# Phosphorylation time course in rat inner medullary collecting duct cells exposed to desmopressin (dDAVP) or vehicle

Collecting duct cells were isolated from the inner medulla of male Sprague-Dawley rat kidneys by enzymatic digestion and low-speed centrifugation, and incubated with 1 nM dDAVP or vehicle for 1, 2, 5 or 15 minutes. dDAVP is a synthetic vasopressin analogue that selectively activates the V2 receptor, a Gαs-coupled receptor that raises cAMP and activates protein kinase A (PKA). In these cells, V2 receptor signalling drives insertion of the aquaporin-2 water channel into the apical membrane and increases urea transport. Phosphopeptides were enriched with TiO2 and Fe-NTA and quantified with isobaric TMT labels, with a separate vehicle control at each time point.

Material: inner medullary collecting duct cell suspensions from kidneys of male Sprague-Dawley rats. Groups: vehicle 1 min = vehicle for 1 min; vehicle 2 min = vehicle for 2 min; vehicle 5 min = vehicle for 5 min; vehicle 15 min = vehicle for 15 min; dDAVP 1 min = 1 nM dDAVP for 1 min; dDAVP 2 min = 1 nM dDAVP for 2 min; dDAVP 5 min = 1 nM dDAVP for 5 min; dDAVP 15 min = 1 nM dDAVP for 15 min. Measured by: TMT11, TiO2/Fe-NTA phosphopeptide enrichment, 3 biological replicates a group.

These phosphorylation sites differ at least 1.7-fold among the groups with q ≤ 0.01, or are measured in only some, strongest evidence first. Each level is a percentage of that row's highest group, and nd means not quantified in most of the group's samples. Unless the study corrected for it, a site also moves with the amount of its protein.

| Gene | Residue | Accession | Name | vehicle 1 min | vehicle 2 min | vehicle 5 min | vehicle 15 min | dDAVP 1 min | dDAVP 2 min | dDAVP 5 min | dDAVP 15 min |
| --- | --- | --- | --- | --- | --- | --- | --- | --- | --- | --- | --- |
| Kalrn | S1772 | P97924 | Kalirin | 35 | 37 | 37 | 40 | 59 | 65 | 79 | 100 |
| Rps6ka3 | S415 | D3Z8E0 | Ribosomal protein S6 kinase | 27 | 25 | 26 | 24 | 35 | 38 | 68 | 100 |
| Slc14a2 | S84 | Q62668 | Urea transporter 2 | 26 | 27 | 26 | 28 | 60 | 61 | 100 | 85 |
| Slc44a3 | S590 | Q6AY92 | Choline transporter-like protein 3 | 52 | 48 | 51 | 50 | 59 | 63 | 83 | 100 |
| Lrba | S1225 | A0A0G2JYI0 | Lipopolysaccharide-responsive and beige-like anchor protein | 33 | 33 | 36 | 33 | 56 | 57 | 85 | 100 |
| Thrap3 | S466 | Q5M7V8 | Thyroid hormone receptor-associated protein 3 | 100 | 65 | 76 | 55 | 94 | 59 | 76 | 51 |
| C9h6orf132 | S534 | D3ZVE5 | Similar to human chromosome 6 open reading frame 132 | 100 | 66 | 79 | 57 | 91 | 63 | 74 | 50 |
| Aqp2 | S261 | P34080 | Aquaporin-2 | 96 | 95 | 100 | 95 | 43 | 42 | 34 | 35 |
| Kalrn | S1777 | P97924 | Kalirin | 100 | 100 | 99 | 98 | 68 | 64 | 47 | 38 |
| Cgn | S332 | D4A4X4 | Cingulin | 47 | 46 | 48 | 46 | 54 | 59 | 82 | 100 |
| Phactr1 | S67 | P62024 | Phosphatase and actin regulator 1 | 49 | 45 | 49 | 46 | 82 | 80 | 99 | 100 |
| Luzp1 | S261 | Q9ESV1 | Leucine zipper protein 1 | 39 | 42 | 42 | 44 | 73 | 84 | 98 | 100 |
| Apc | S2792 | P70478 | Adenomatous polyposis coli protein | 46 | 50 | 48 | 50 | 55 | 63 | 77 | 100 |
| Niban1 | S601 | Q9ESN0 | Protein Niban 1 | 100 | 73 | 85 | 64 | 94 | 70 | 78 | 58 |
| Apc | S2793 | P70478 | Adenomatous polyposis coli protein | 52 | 50 | 45 | 61 | 58 | 61 | 74 | 100 |
| Capg | S130 | Q6AYC4 | Macrophage-capping protein | 100 | 70 | 77 | 65 | 97 | 65 | 77 | 57 |
| Akt1s1 | S184 | D3ZH75 | AKT1 substrate 1 | 100 | 57 | 86 | 48 | 100 | 62 | 98 | 59 |
| Plxdc2 | S507 | B5DEZ8 | Plexin domain containing 2 | 52 | 56 | 56 | 56 | 79 | 84 | 99 | 100 |
| Enah | T462 | A0A0G2K6I4 | Protein enabled homolog | 100 | 95 | 99 | 94 | 76 | 65 | 51 | 49 |
| Washc2 | S720 | Q80X08 | WASH complex subunit 2 | 49 | 78 | 74 | 100 | 60 | 85 | 70 | 90 |
| Tagln2 | S163 | Q5XFX0 | Transgelin-2 | 100 | 77 | 83 | 69 | 94 | 68 | 72 | 57 |
| Mospd2 | S299 | A0A0G2K8D1 | Motile sperm domain-containing protein 2 | 100 | 76 | 84 | 67 | 98 | 70 | 88 | 57 |
| Kif13b | S1794 | A0A0G2K8Z9 | Kinesin family member 13B | 56 | 58 | 58 | 59 | 91 | 93 | 100 | 98 |
| Aqp2 | S256 | P34080 | Aquaporin-2 | 66 | 63 | 61 | 56 | 81 | 73 | 97 | 100 |
| Stmn1 | S63 | P13668 | Stathmin | 51 | 53 | 50 | 60 | 53 | 65 | 72 | 100 |
| Kifap3 | S102 | A0A0G2K0P1 | Kinesin-associated protein 3 | 51 | 53 | 55 | 59 | 58 | 61 | 79 | 100 |
| Arfgef1 | S1076 | D4A631 | Brefeldin A-inhibited guanine nucleotide-exchange protein 1 | 49 | 46 | 48 | 47 | 65 | 67 | 93 | 100 |
| Scyl2 | S681 | A0A0G2JVC2 | SCY1-like protein 2 | 46 | 48 | 54 | 46 | 59 | 64 | 89 | 100 |
| Ap3d1 | S685 | B5DFK6 | AP-3 complex subunit delta-1 | 89 | 100 | 92 | 96 | 78 | 84 | 65 | 55 |
| Dennd4c | S1287 | A0A0G2K089 | DENN domain containing 4C | 94 | 100 | 94 | 98 | 53 | 57 | 49 | 49 |
| Cdk18 | S66 | O35832 | Cyclin-dependent kinase 18 | 55 | 54 | 55 | 54 | 96 | 93 | 96 | 100 |
| Copa | S821 | G3V6T1 | Coatomer subunit alpha | 100 | 64 | 75 | 58 | 82 | 59 | 71 | 55 |
| Numa1 | S1748 | F7FF45 | Nuclear mitotic apparatus protein 1 | 100 | 74 | 85 | 57 | 95 | 73 | 78 | 65 |
| Tbc1d22b | S110 | A0A0G2JWM9 | TBC1 domain family, member 22B | 95 | 73 | 83 | 70 | 100 | 71 | 77 | 55 |
| Fryl | S2069 | D3ZQY4 | FRY like transcription coactivator | 50 | 52 | 54 | 49 | 77 | 74 | 95 | 100 |
| Arhgef6 | S680 | Q5XXR3 | Rho guanine nucleotide exchange factor 6 | 57 | 61 | 60 | 63 | 77 | 85 | 100 | 93 |
| Maf1 | S75 | Q5XIH0 | Repressor of RNA polymerase III transcription MAF1 homolog | 92 | 79 | 78 | 57 | 100 | 69 | 97 | 73 |
| Picalm | S303 | O55012 | Phosphatidylinositol-binding clathrin assembly protein | 100 | 77 | 81 | 77 | 83 | 66 | 61 | 48 |
| Itpr3 | S1832 | Q63269 | Inositol 1,4,5-trisphosphate-gated calcium channel ITPR3 | 64 | 58 | 57 | 52 | 66 | 72 | 89 | 100 |
| Clec16a | S844 | A0A0G2KA14 | C-type lectin domain containing 16A | 58 | 43 | 59 | 51 | 57 | 68 | 84 | 100 |
| Slc66a2 | S110 | Q5M880 | Solute carrier family 66 member 2 | 63 | 59 | 61 | 56 | 74 | 87 | 100 | 99 |
| Lasp1 | T104 | Q99MZ8 | LIM and SH3 domain protein 1 | 95 | 100 | 87 | 94 | 62 | 58 | 55 | 57 |
| Fam167a | S46 | D3ZQX1 | Family with sequence similarity 167, member A | 54 | 53 | 55 | 57 | 81 | 77 | 92 | 100 |
| Tnks1bp1 | S423 | D3ZF26 | Tankyrase 1 binding protein 1 | 57 | 55 | 59 | 57 | 82 | 81 | 100 | 100 |

Aquaporin-2 shows the two classic vasopressin-regulated sites moving in opposite directions: S256 rises with dDAVP while S261 falls, and the urea transporter Slc14a2 gains phosphorylation at S84. Kalirin shows the same split, with S1772 rising and S1777 falling. Several sites, including those on Thrap3, Capg, Tagln2 and Niban1, decline over time under both vehicle and dDAVP, so time spent in suspension itself changes some phosphorylation independently of the hormone.